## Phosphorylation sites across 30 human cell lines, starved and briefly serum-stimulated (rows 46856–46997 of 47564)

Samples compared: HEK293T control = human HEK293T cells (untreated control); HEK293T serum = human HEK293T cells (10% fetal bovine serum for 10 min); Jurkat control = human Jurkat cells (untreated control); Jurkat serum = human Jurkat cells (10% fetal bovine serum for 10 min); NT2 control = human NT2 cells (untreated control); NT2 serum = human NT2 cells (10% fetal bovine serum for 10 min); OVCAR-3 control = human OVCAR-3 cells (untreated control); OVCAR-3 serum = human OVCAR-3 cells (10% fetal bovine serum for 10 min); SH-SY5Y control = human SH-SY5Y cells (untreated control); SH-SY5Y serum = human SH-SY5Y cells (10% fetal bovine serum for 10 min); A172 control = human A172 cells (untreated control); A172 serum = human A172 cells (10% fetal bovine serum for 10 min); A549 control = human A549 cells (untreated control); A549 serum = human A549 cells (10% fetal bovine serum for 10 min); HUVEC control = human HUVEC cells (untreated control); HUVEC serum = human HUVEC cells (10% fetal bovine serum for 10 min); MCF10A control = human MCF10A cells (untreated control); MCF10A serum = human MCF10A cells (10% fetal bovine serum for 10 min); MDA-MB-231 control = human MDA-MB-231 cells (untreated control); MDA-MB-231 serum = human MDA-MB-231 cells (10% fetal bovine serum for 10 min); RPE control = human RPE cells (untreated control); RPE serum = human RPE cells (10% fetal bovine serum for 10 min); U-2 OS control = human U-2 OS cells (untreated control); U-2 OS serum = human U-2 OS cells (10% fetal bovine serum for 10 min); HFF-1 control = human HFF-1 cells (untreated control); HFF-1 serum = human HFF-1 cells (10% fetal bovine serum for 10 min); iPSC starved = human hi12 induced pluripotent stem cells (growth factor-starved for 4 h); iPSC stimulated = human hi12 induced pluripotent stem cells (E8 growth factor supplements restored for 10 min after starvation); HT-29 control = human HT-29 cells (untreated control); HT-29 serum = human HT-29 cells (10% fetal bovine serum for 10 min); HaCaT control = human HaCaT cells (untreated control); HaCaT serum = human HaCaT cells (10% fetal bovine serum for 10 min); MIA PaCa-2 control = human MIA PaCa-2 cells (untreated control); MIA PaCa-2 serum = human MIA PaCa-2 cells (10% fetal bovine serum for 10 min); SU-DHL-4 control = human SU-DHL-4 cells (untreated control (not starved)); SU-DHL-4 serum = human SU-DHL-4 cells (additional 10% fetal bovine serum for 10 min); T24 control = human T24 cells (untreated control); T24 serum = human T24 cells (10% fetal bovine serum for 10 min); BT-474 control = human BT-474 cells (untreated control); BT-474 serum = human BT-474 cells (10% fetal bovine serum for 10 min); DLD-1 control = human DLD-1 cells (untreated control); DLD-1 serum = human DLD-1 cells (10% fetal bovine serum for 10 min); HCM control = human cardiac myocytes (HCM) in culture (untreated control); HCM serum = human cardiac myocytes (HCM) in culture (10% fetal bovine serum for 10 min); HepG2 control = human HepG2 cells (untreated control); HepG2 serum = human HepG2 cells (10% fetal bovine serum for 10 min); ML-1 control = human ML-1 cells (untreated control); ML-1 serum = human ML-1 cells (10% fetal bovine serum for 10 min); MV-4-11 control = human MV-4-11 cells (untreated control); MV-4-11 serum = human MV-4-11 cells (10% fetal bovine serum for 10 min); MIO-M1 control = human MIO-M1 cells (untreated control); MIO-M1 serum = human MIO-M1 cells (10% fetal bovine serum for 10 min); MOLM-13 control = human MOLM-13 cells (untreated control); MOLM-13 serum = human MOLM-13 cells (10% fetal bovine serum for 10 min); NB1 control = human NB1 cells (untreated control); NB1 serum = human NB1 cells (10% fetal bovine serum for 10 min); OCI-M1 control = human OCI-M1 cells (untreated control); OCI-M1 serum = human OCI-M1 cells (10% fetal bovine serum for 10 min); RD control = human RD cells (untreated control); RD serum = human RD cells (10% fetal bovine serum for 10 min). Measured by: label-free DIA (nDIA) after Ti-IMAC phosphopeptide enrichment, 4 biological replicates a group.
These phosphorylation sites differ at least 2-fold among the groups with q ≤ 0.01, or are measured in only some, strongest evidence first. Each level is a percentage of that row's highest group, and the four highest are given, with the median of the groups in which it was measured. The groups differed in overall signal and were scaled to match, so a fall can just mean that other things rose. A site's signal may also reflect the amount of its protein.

| gene name | site | protein id | protein name | levels |
| --- | --- | --- | --- | --- |
| TTBK1 | S641 | Q5TCY1 | Tau-tubulin kinase 1 | NB1 serum (100), NB1 control (84), SH-SY5Y serum (35), SH-SY5Y control (34) |
| STRN3 | S518 | Q13033 | Striatin-3 | iPSC starved (100), iPSC stimulated (22) |
| WNT10B | S305 | O00744 | Protein Wnt-10b | MOLM-13 control (100), MOLM-13 serum (25) |
| PPP2R3B | T76 | Q9Y5P8 | Serine/threonine-protein phosphatase 2A regulatory subunit B'' subunit beta | Jurkat control (100), Jurkat serum (68), MOLM-13 serum (44), MOLM-13 control (39), median of 6 (39) |
| ARID3B | S442 | Q8IVW6 | AT-rich interactive domain-containing protein 3B | SU-DHL-4 serum (100), SU-DHL-4 control (30) |
| FAM83H | T883 | Q6ZRV2 | Protein FAM83H | HaCaT control (100), HaCaT serum (84), HT-29 control (61), HT-29 serum (54), median of 6 (54) |
| SINHCAF | S145 | Q9NP50 | SIN3-HDAC complex-associated factor | NT2 serum (100), iPSC starved (89), iPSC stimulated (86), NT2 control (49), median of 6 (49) |
| HYCC2 | S398 | Q8IXS8 | Hyccin 2 | HT-29 control (100), HT-29 serum (97), OVCAR-3 serum (37), OVCAR-3 control (30) |
| DTNB | T424 | O60941 | Dystrobrevin beta | RD control (100), RD serum (21) |
| FCHSD2 | S562 | O94868 | F-BAR and double SH3 domains protein 2 | T24 control (100), T24 serum (24) |
| UPF3B | S202 | Q9BZI7 | Regulator of nonsense transcripts 3B | HEK293T serum (100), OCI-M1 control (77), OCI-M1 serum (65), MOLM-13 serum (29), median of 6 (29) |
| VASP | S2 | P50552 | Vasodilator-stimulated phosphoprotein | HT-29 control (100), HT-29 serum (83), MIO-M1 serum (45), MIO-M1 control (41) |
| SPN | S322 | P16150 | Leukosialin | MOLM-13 serum (100), MOLM-13 control (85), MV-4-11 serum (67), MV-4-11 control (66), median of 6 (66) |
| ZNF326 | S445 | Q5BKZ1 | DBIRD complex subunit ZNF326 | MOLM-13 control (100), MOLM-13 serum (86), OCI-M1 control (48), OCI-M1 serum (29) |
| GATM | T417 | P50440 | Glycine amidinotransferase, mitochondrial | SU-DHL-4 control (100), SU-DHL-4 serum (77), RD serum (39), RD control (25) |
| SYK | S297 | P43405 | Tyrosine-protein kinase SYK | MOLM-13 control (100), MOLM-13 serum (57), SU-DHL-4 control (26), SU-DHL-4 serum (23) |
| PTPRJ | S1011 | Q12913 | Receptor-type tyrosine-protein phosphatase eta | OVCAR-3 control (100), OVCAR-3 serum (54), MDA-MB-231 control (27), MDA-MB-231 serum (24) |
| E2F8 | T20 | A0AVK6 | Transcription factor E2F8 | DLD-1 serum (100), DLD-1 control (76), MDA-MB-231 control (27), MDA-MB-231 serum (24) |
| SMPD4 | Y342 | Q9NXE4 | Sphingomyelin phosphodiesterase 4 | BT-474 serum (100), BT-474 control (76), MIA PaCa-2 serum (43), MIA PaCa-2 control (32), median of 6 (32) |
| ADAMTS1 | S639 | Q9UHI8 | A disintegrin and metalloproteinase with thrombospondin motifs 1 | HFF-1 serum (100), HFF-1 control (92), HCM control (48), HCM serum (36) |
| FAM120A | S1048 | Q9NZB2 | Constitutive coactivator of PPAR-gamma-like protein 1 | T24 serum (100), T24 control (21) |
| ZFAND5 | S58 | O76080 | AN1-type zinc finger protein 5 | OCI-M1 serum (100), OCI-M1 control (83), iPSC starved (31), iPSC stimulated (30) |
| WWC1 | S922 | Q8IX03 | Protein KIBRA | BT-474 control (100), OVCAR-3 control (94), OVCAR-3 serum (45), BT-474 serum (27) |
| MACF1 | S35 | Q9UPN3 | Microtubule-actin cross-linking factor 1, isoforms 1/2/3/4/5 | ML-1 control (100), ML-1 serum (79), iPSC starved (40), iPSC stimulated (37), median of 6 (37) |
| CYP4B1 | T392 | P13584 | Cytochrome P450 4B1 | HFF-1 serum (100), HFF-1 control (25) |
| RPSA | Y47 | P08865 | Small ribosomal subunit protein uS2 | MOLM-13 control (100), MOLM-13 serum (95), OCI-M1 serum (30), OCI-M1 control (27) |
| IKZF1 | S105 | Q13422 | DNA-binding protein Ikaros | SU-DHL-4 control (100), MOLM-13 serum (51), SU-DHL-4 serum (47), MV-4-11 control (39), median of 6 (39) |
| EFS | S20 | O43281 | Embryonal Fyn-associated substrate | SH-SY5Y serum (100), SH-SY5Y control (58), MIO-M1 control (32), MIO-M1 serum (28) |
| NCAPD3 | T1434 | P42695 | Condensin-2 complex subunit D3 | HEK293T serum (100), HEK293T control (99), iPSC starved (40), iPSC stimulated (29) |
| SH3BP1 | S581 | Q9Y3L3 | SH3 domain-binding protein 1 | HCM control (100), HCM serum (26) |
| CWC27 | S346 | Q6UX04 | Spliceosome-associated protein CWC27 homolog | OCI-M1 serum (100), OCI-M1 control (97), U-2 OS serum (94), Jurkat serum (89), median of 10 (58) |
| AGAP2 | S648 | Q99490 | Arf-GAP with GTPase, ANK repeat and PH domain-containing protein 2 | MOLM-13 serum (100), MOLM-13 control (95), MV-4-11 serum (74), SU-DHL-4 control (73), median of 8 (69) |
| LZTS2 | S178 | Q9BRK4 | Leucine zipper putative tumor suppressor 2 | BT-474 control (100), RD control (87), RD serum (63), BT-474 serum (58), median of 6 (58) |
| ITPR2 | S1144 | Q14571 | Inositol 1,4,5-trisphosphate-gated calcium channel ITPR2 | HUVEC serum (100), SU-DHL-4 serum (55), SU-DHL-4 control (44), HUVEC control (26) |
| FAT3 | S4328 | Q8TDW7 | Protocadherin Fat 3 | RD serum (100), RD control (99), MIO-M1 control (94), MIO-M1 serum (86), median of 6 (86) |
| SCEL | S309 | O95171 | Sciellin | HaCaT serum (100), HaCaT control (74), MCF10A control (69), MCF10A serum (45), median of 6 (45) |
| CLSPN | S1314 | Q9HAW4 | Claspin | Jurkat control (100), Jurkat serum (95), HEK293T control (83), OVCAR-3 serum (81), median of 8 (51) |
| MTUS1 | S791 | Q9ULD2 | Microtubule-associated tumor suppressor 1 | A549 serum (100), A549 control (86), OVCAR-3 serum (58), DLD-1 serum (45), median of 6 (45) |
| HNRNPR | S360 | O43390 | Heterogeneous nuclear ribonucleoprotein R | Jurkat control (100), Jurkat serum (77), MV-4-11 serum (49), MV-4-11 control (22) |
| SLTM | S97 | Q9NWH9 | SAFB-like transcription modulator | iPSC stimulated (100), iPSC starved (29) |
| VGLL1 | T59 | Q99990 | Transcription cofactor vestigial-like protein 1 | HaCaT serum (100), HaCaT control (90), HT-29 control (56), HT-29 serum (35), median of 6 (35) |
| NUAK2 | S573 | Q9H093 | NUAK family SNF1-like kinase 2 | DLD-1 control (100), DLD-1 serum (28) |
| DLC1 | S378 | Q96QB1 | Rho GTPase-activating protein 7 | HCM control (100), HCM serum (78), HFF-1 control (46), HFF-1 serum (41) |
| DDX12P | T837 | Q92771 | Putative ATP-dependent DNA helicase DDX12 | OCI-M1 serum (100), OCI-M1 control (84), MOLM-13 serum (31), MOLM-13 control (24) |
| NIPBL | S136 | Q6KC79 | Nipped-B-like protein | SH-SY5Y control (100), SH-SY5Y serum (54), ML-1 serum (29), ML-1 control (24) |
| TSR1 | T271 | Q2NL82 | Pre-rRNA-processing protein TSR1 homolog | OCI-M1 serum (100), OCI-M1 control (85), SU-DHL-4 serum (36), MOLM-13 control (32), median of 6 (32) |
| RAB37 | T4 | Q96AX2 | Ras-related protein Rab-37 | Jurkat control (100), Jurkat serum (35), MV-4-11 control (33), MV-4-11 serum (22) |
| GLI1 | S602 | P08151 | Zinc finger protein GLI1 | U-2 OS serum (100), U-2 OS control (25) |
| PHLDB2 | Y162 | Q86SQ0 | Pleckstrin homology-like domain family B member 2 | HCM control (100), HCM serum (33) |
| AKAP10 | S7 | O43572 | A-kinase anchor protein 10, mitochondrial | HaCaT control (100), HaCaT serum (23) |
| C4orf54 | S1345 | D6RIA3 | Uncharacterized protein C4orf54 | RD serum (100), RD control (88), OVCAR-3 control (54), OVCAR-3 serum (52), median of 6 (52) |
| SNAPC4 | S1170 | Q5SXM2 | snRNA-activating protein complex subunit 4 | Jurkat serum (100), Jurkat control (23) |
| SOX17 | S302 | Q9H6I2 | Transcription factor SOX-17 | OVCAR-3 control (100), OVCAR-3 serum (73), HUVEC serum (66), HUVEC control (60), median of 6 (60) |
| AGFG2 | S468 | O95081 | Arf-GAP domain and FG repeat-containing protein 2 | HepG2 serum (100), HepG2 control (39) |
| PSMD12 | S176 | O00232 | 26S proteasome non-ATPase regulatory subunit 12 | MOLM-13 serum (100), MOLM-13 control (95), OCI-M1 control (65), OCI-M1 serum (23) |
| FMN2 | S624 | Q9NZ56 | Formin-2 | HFF-1 serum (100), HFF-1 control (27) |
| DOT1L | T751 | Q8TEK3 | Histone-lysine N-methyltransferase, H3 lysine-79 specific | NB1 serum (100), NB1 control (24) |
| BEND2 | S774 | Q8NDZ0 | BEN domain-containing protein 2 | MIO-M1 serum (100), MIO-M1 control (30) |
| USP25 | T1006 | Q9UHP3 | Ubiquitin carboxyl-terminal hydrolase 25 | HCM control (100), HCM serum (24) |
| TNS4 | S241 | Q8IZW8 | Tensin-4 | MCF10A serum (100), MCF10A control (25) |
| BLTP1 | S2727 | Q2LD37 | Bridge-like lipid transfer protein family member 1 | HT-29 serum (100), HT-29 control (24) |
| SYNPO2L | S366 | Q9H987 | Synaptopodin 2-like protein | RD control (100), RD serum (37) |
| CDC27 | T366 | P30260 | Cell division cycle protein 27 homolog | A549 serum (100), A549 control (22) |
| MAPK1 | T181 | P28482 | Mitogen-activated protein kinase 1 | HCM serum (100), HCM control (22) |
| KNDC1 | S203 | Q76NI1 | Kinase non-catalytic C-lobe domain-containing protein 1 | NT2 serum (100), NT2 control (23) |
| COBLL1 | S511 | Q53SF7 | Cordon-bleu protein-like 1 | MCF10A serum (100), MCF10A control (23) |
| IDH2 | T92 | P48735 | Isocitrate dehydrogenase [NADP], mitochondrial | Jurkat serum (100), Jurkat control (98), A549 control (55), A549 serum (43) |
| KIAA0930 | T286 | Q6ICG6 | Uncharacterized protein KIAA0930 | MCF10A control (100), MCF10A serum (24) |
| EHBP1L1 | S1017 | Q8N3D4 | EH domain-binding protein 1-like protein 1 | HaCaT control (100), HaCaT serum (68), SU-DHL-4 control (48), SU-DHL-4 serum (35) |
| PPP1R1C | S72 | Q8WVI7 | Protein phosphatase 1 regulatory subunit 1C | ML-1 serum (100), ML-1 control (37) |
| PTOV1 | S40 | Q86YD1 | Prostate tumor-overexpressed gene 1 protein | MCF10A control (100), HCM control (82), HCM serum (37), MCF10A serum (25) |
| PCNT | S1241 | O95613 | Pericentrin | HaCaT serum (100), HaCaT control (23) |
| SATB2 | S200 | Q9UPW6 | DNA-binding protein SATB2 | DLD-1 control (100), OCI-M1 serum (79), OCI-M1 control (77), RD control (55), median of 6 (55) |
| GPR39 | S435 | O43194 | G-protein coupled receptor 39 | MDA-MB-231 serum (100), MDA-MB-231 control (71), OVCAR-3 control (30), OVCAR-3 serum (27) |
| SEC61A1 | S329 | P61619 | Protein transport protein Sec61 subunit alpha isoform 1 | MCF10A control (100), MCF10A serum (83), HepG2 serum (39), HepG2 control (29) |
| GATA6 | T67 | Q92908 | Transcription factor GATA-6 | HEK293T control (100), HEK293T serum (23) |
| SYNCRIP | S249 | O60506 | Heterogeneous nuclear ribonucleoprotein Q | MOLM-13 serum (100), MOLM-13 control (71), SU-DHL-4 control (45), SU-DHL-4 serum (23) |
| IRS1 | S564 | P35568 | Insulin receptor substrate 1 | MDA-MB-231 serum (100), MDA-MB-231 control (99), RD serum (44), RD control (27) |
| PDLIM4 | Y316 | P50479 | PDZ and LIM domain protein 4 | MCF10A serum (100), MCF10A control (27) |
| TNS4 | S566 | Q8IZW8 | Tensin-4 | MCF10A serum (100), MCF10A control (22) |
| FOXH1 | S158 | O75593 | Forkhead box protein H1 | iPSC starved (100), iPSC stimulated (96), NT2 serum (44), NT2 control (42) |
| MON2 | S6 | Q7Z3U7 | Protein MON2 homolog | HaCaT control (100), SU-DHL-4 control (90), SU-DHL-4 serum (82), HaCaT serum (30) |
| NOTCH2 | T2068 | Q04721 | Neurogenic locus notch homolog protein 2 | U-2 OS control (100), OCI-M1 control (57), U-2 OS serum (55), OCI-M1 serum (36) |
| SAMD4A | S292 | Q9UPU9 | Protein Smaug homolog 1 | OVCAR-3 serum (100), MDA-MB-231 control (32), OVCAR-3 control (31), MDA-MB-231 serum (29) |
| DCP1A | Y64 | Q9NPI6 | mRNA-decapping enzyme 1A | NT2 control (100), NT2 serum (62), SH-SY5Y control (39), SH-SY5Y serum (35), median of 6 (35) |
| AHNAK | S4803 | Q09666 | Neuroblast differentiation-associated protein AHNAK | HFF-1 control (100), T24 serum (77), T24 control (76), HCM control (61), median of 8 (54) |
| KIF26A | S1667 | Q9ULI4 | Kinesin-like protein KIF26A | NB1 serum (100), NB1 control (32) |
| ADGRL1 | T1132 | O94910 | Adhesion G protein-coupled receptor L1 | OVCAR-3 control (100), OVCAR-3 serum (28) |
| TEC | Y228 | P42680 | Tyrosine-protein kinase Tec | MV-4-11 serum (100), MV-4-11 control (85), MOLM-13 control (35), MOLM-13 serum (33) |
| CXCL16 | Y245 | Q9H2A7 | C-X-C motif chemokine 16 | A549 control (100), MIA PaCa-2 serum (86), A549 serum (57), MIA PaCa-2 control (49), median of 6 (49) |
| OSR2 | S148 | Q8N2R0 | Protein odd-skipped-related 2 | HEK293T control (100), HEK293T serum (23) |
| VGLL1 | S124 | Q99990 | Transcription cofactor vestigial-like protein 1 | HaCaT serum (100), HaCaT control (23) |
| CPEB2 | S191 | Q7Z5Q1 | Cytoplasmic polyadenylation element-binding protein 2 | HCM serum (100), HCM control (23) |
| SIGLEC7 | S406 | Q9Y286 | Sialic acid-binding Ig-like lectin 7 | MV-4-11 serum (100), MV-4-11 control (77), MOLM-13 control (62), MOLM-13 serum (38) |
| RBM20 | T500 | Q5T481 | RNA-binding protein 20 | RD serum (100), RD control (96), ML-1 control (61), ML-1 serum (43) |
| LAIR1 | Y281 | Q6GTX8 | Leukocyte-associated immunoglobulin-like receptor 1 | MV-4-11 control (100), MV-4-11 serum (81), MOLM-13 control (66), MOLM-13 serum (37) |
| RAD17 | S416 | O75943 | Cell cycle checkpoint protein RAD17 | MOLM-13 control (100), MOLM-13 serum (82), OCI-M1 serum (42), SU-DHL-4 control (38), median of 6 (38) |
| DDX21 | S458 | Q9NR30 | Nucleolar RNA helicase 2 | MOLM-13 serum (100), OCI-M1 control (100), HEK293T control (95), Jurkat control (93), median of 10 (67) |
| GATA5 | S52 | Q9BWX5 | Transcription factor GATA-5 | ML-1 serum (100), ML-1 control (27) |
| SLC12A6 | T142 | Q9UHW9 | Solute carrier family 12 member 6 | HaCaT serum (100), HaCaT control (23) |
| PHF3 | S1154 | Q92576 | PHD finger protein 3 | MOLM-13 control (100), MOLM-13 serum (23) |
| TJP1 | T1521 | Q07157 | Tight junction protein 1 | iPSC starved (100), T24 control (73), iPSC stimulated (52), HaCaT control (37), median of 8 (33) |
| SEC16A | S1365 | O15027 | Protein transport protein Sec16A | HaCaT control (100), BT-474 control (65), BT-474 serum (45), HaCaT serum (44), median of 6 (44) |
| ZFC3H1 | S502 | O60293 | Zinc finger C3H1 domain-containing protein | HaCaT serum (100), HaCaT control (27) |
| DDX60 | S545 | Q8IY21 | Probable ATP-dependent RNA helicase DDX60 | HT-29 control (100), HT-29 serum (33) |
| SRP72 | Y491 | O76094 | Signal recognition particle subunit SRP72 | MOLM-13 serum (100), MOLM-13 control (80), MV-4-11 serum (28), MV-4-11 control (23) |
| THBD | T568 | P07204 | Thrombomodulin | ML-1 control (100), HCM control (65), HCM serum (38), ML-1 serum (27) |
| PRRC2B | T1452 | Q5JSZ5 | Protein PRRC2B | BT-474 control (100), OVCAR-3 control (82), OVCAR-3 serum (75), BT-474 serum (35) |
| RASIP1 | S326 | Q5U651 | Ras-interacting protein 1 | HUVEC control (100), HUVEC serum (43) |
| CRHR1 | S408 | P34998 | Corticotropin-releasing factor receptor 1 | OVCAR-3 control (100), OVCAR-3 serum (40) |
| WASL | Y175 | O00401 | Actin nucleation-promoting factor WASL | HaCaT serum (100), HaCaT control (24) |
| GPR87 | S340 | Q9BY21 | G-protein coupled receptor 87 | MCF10A control (100), HaCaT serum (87), HaCaT control (65), U-2 OS control (34), median of 6 (34) |
| PNMA8C | T162 | A0A1B0GUJ8 | Paraneoplastic antigen-like protein 8C | NB1 serum (100), NB1 control (87), SH-SY5Y serum (27), SH-SY5Y control (26) |
| MADD | S1535 | Q8WXG6 | MAP kinase-activating death domain protein | MOLM-13 serum (100), OCI-M1 serum (96), SU-DHL-4 control (71), OCI-M1 control (59), median of 8 (52) |
| MKI67 | T1203 | P46013 | Proliferation marker protein Ki-67 | HaCaT serum (100), HaCaT control (29) |
| PPFIBP2 | T490 | Q8ND30 | Liprin-beta-2 | BT-474 serum (100), BT-474 control (30), MCF10A serum (25), MCF10A control (24) |
| ARHGAP21 | T601 | Q5T5U3 | Rho GTPase-activating protein 21 | HCM control (100), HCM serum (24) |
| NOL4L | T382 | Q96MY1 | Nucleolar protein 4-like | SH-SY5Y serum (100), SH-SY5Y control (23) |
| MAGEA11 | S26 | P43364 | Melanoma-associated antigen 11 | U-2 OS serum (100), U-2 OS control (24) |
| MLLT10 | S406 | P55197 | Protein AF-10 | MOLM-13 serum (100), MOLM-13 control (83), RD control (54), RD serum (38) |
| DIS3L2 | T505 | Q8IYB7 | DIS3-like exonuclease 2 | BT-474 serum (100), BT-474 control (24) |
| NR3C2 | S129 | P08235 | Mineralocorticoid receptor | ML-1 control (100), ML-1 serum (82), U-2 OS control (60), U-2 OS serum (33), median of 6 (33) |
| RBM26 | S608 | Q5T8P6 | RNA-binding protein 26 | OCI-M1 control (100), OCI-M1 serum (23) |
| CBX2 | S306 | Q14781 | Chromobox protein homolog 2 | Jurkat control (100), Jurkat serum (81), HEK293T control (57), HEK293T serum (36), median of 6 (36) |
| GLS | T267 | O94925 | Glutaminase kidney isoform, mitochondrial | ML-1 control (100), ML-1 serum (24) |
| SATB1 | S524 | Q01826 | DNA-binding protein SATB1 | MOLM-13 control (100), MOLM-13 serum (73), MV-4-11 serum (57), MV-4-11 control (54), median of 6 (54) |
| LGALS3BP | S140 | Q08380 | Galectin-3-binding protein | OVCAR-3 control (100), OVCAR-3 serum (27) |
| HOXD1 | S193 | Q9GZZ0 | Homeobox protein Hox-D1 | HUVEC control (100), HUVEC serum (65), HepG2 serum (50), HepG2 control (31) |
| PHLDB2 | S965 | Q86SQ0 | Pleckstrin homology-like domain family B member 2 | HCM serum (100), HCM control (71), RD serum (41), RD control (25) |
| C6orf132 | T681 | Q5T0Z8 | Uncharacterized protein C6orf132 | iPSC starved (100), iPSC stimulated (82), DLD-1 control (69), DLD-1 serum (26) |
| WEE1 | Y132 | P30291 | Wee1-like protein kinase | NT2 control (100), NT2 serum (74), A172 serum (52), HT-29 control (36), median of 8 (36) |
| TRPM2 | S603 | O94759 | Transient receptor potential cation channel subfamily M member 2 | MV-4-11 control (100), MV-4-11 serum (100), MOLM-13 serum (53), MOLM-13 control (49) |
| PLPPR4 | S434 | Q7Z2D5 | Phospholipid phosphatase-related protein type 4 | HFF-1 control (100), SH-SY5Y control (57), HFF-1 serum (56), SH-SY5Y serum (27) |
| ANKRD11 | S103 | Q6UB99 | Ankyrin repeat domain-containing protein 11 | HCM control (100), HCM serum (27) |
| STX8 | T88 | Q9UNK0 | Syntaxin-8 | NT2 control (100), NT2 serum (25) |
| PROK1 | S64 | P58294 | Prokineticin-1 | Jurkat serum (100), Jurkat control (86), RPE control (68), RPE serum (65), median of 22 (53) |
| CACNB3 | S393 | P54284 | Voltage-dependent L-type calcium channel subunit beta-3 | OVCAR-3 serum (100), OVCAR-3 control (79), U-2 OS serum (37), A172 control (36), median of 6 (36) |
| FLNC | S1279 | Q14315 | Filamin-C | MIO-M1 control (100), HFF-1 control (97), HUVEC control (83), HFF-1 serum (66), median of 12 (43) |
| STAC2 | S192 | Q6ZMT1 | SH3 and cysteine-rich domain-containing protein 2 | BT-474 serum (100), BT-474 control (26) |
| SND1 | S371 | Q7KZF4 | Staphylococcal nuclease domain-containing protein 1 | BT-474 control (100), BT-474 serum (67), HT-29 control (42), HT-29 serum (33) |
| CIZ1 | S198 | Q9ULV3 | Cip1-interacting zinc finger protein | T24 serum (100), T24 control (25) |
| ARHGAP45 | S84 | Q92619 | Rho GTPase-activating protein 45 | MV-4-11 control (100), MV-4-11 serum (49), MOLM-13 control (32), MOLM-13 serum (28) |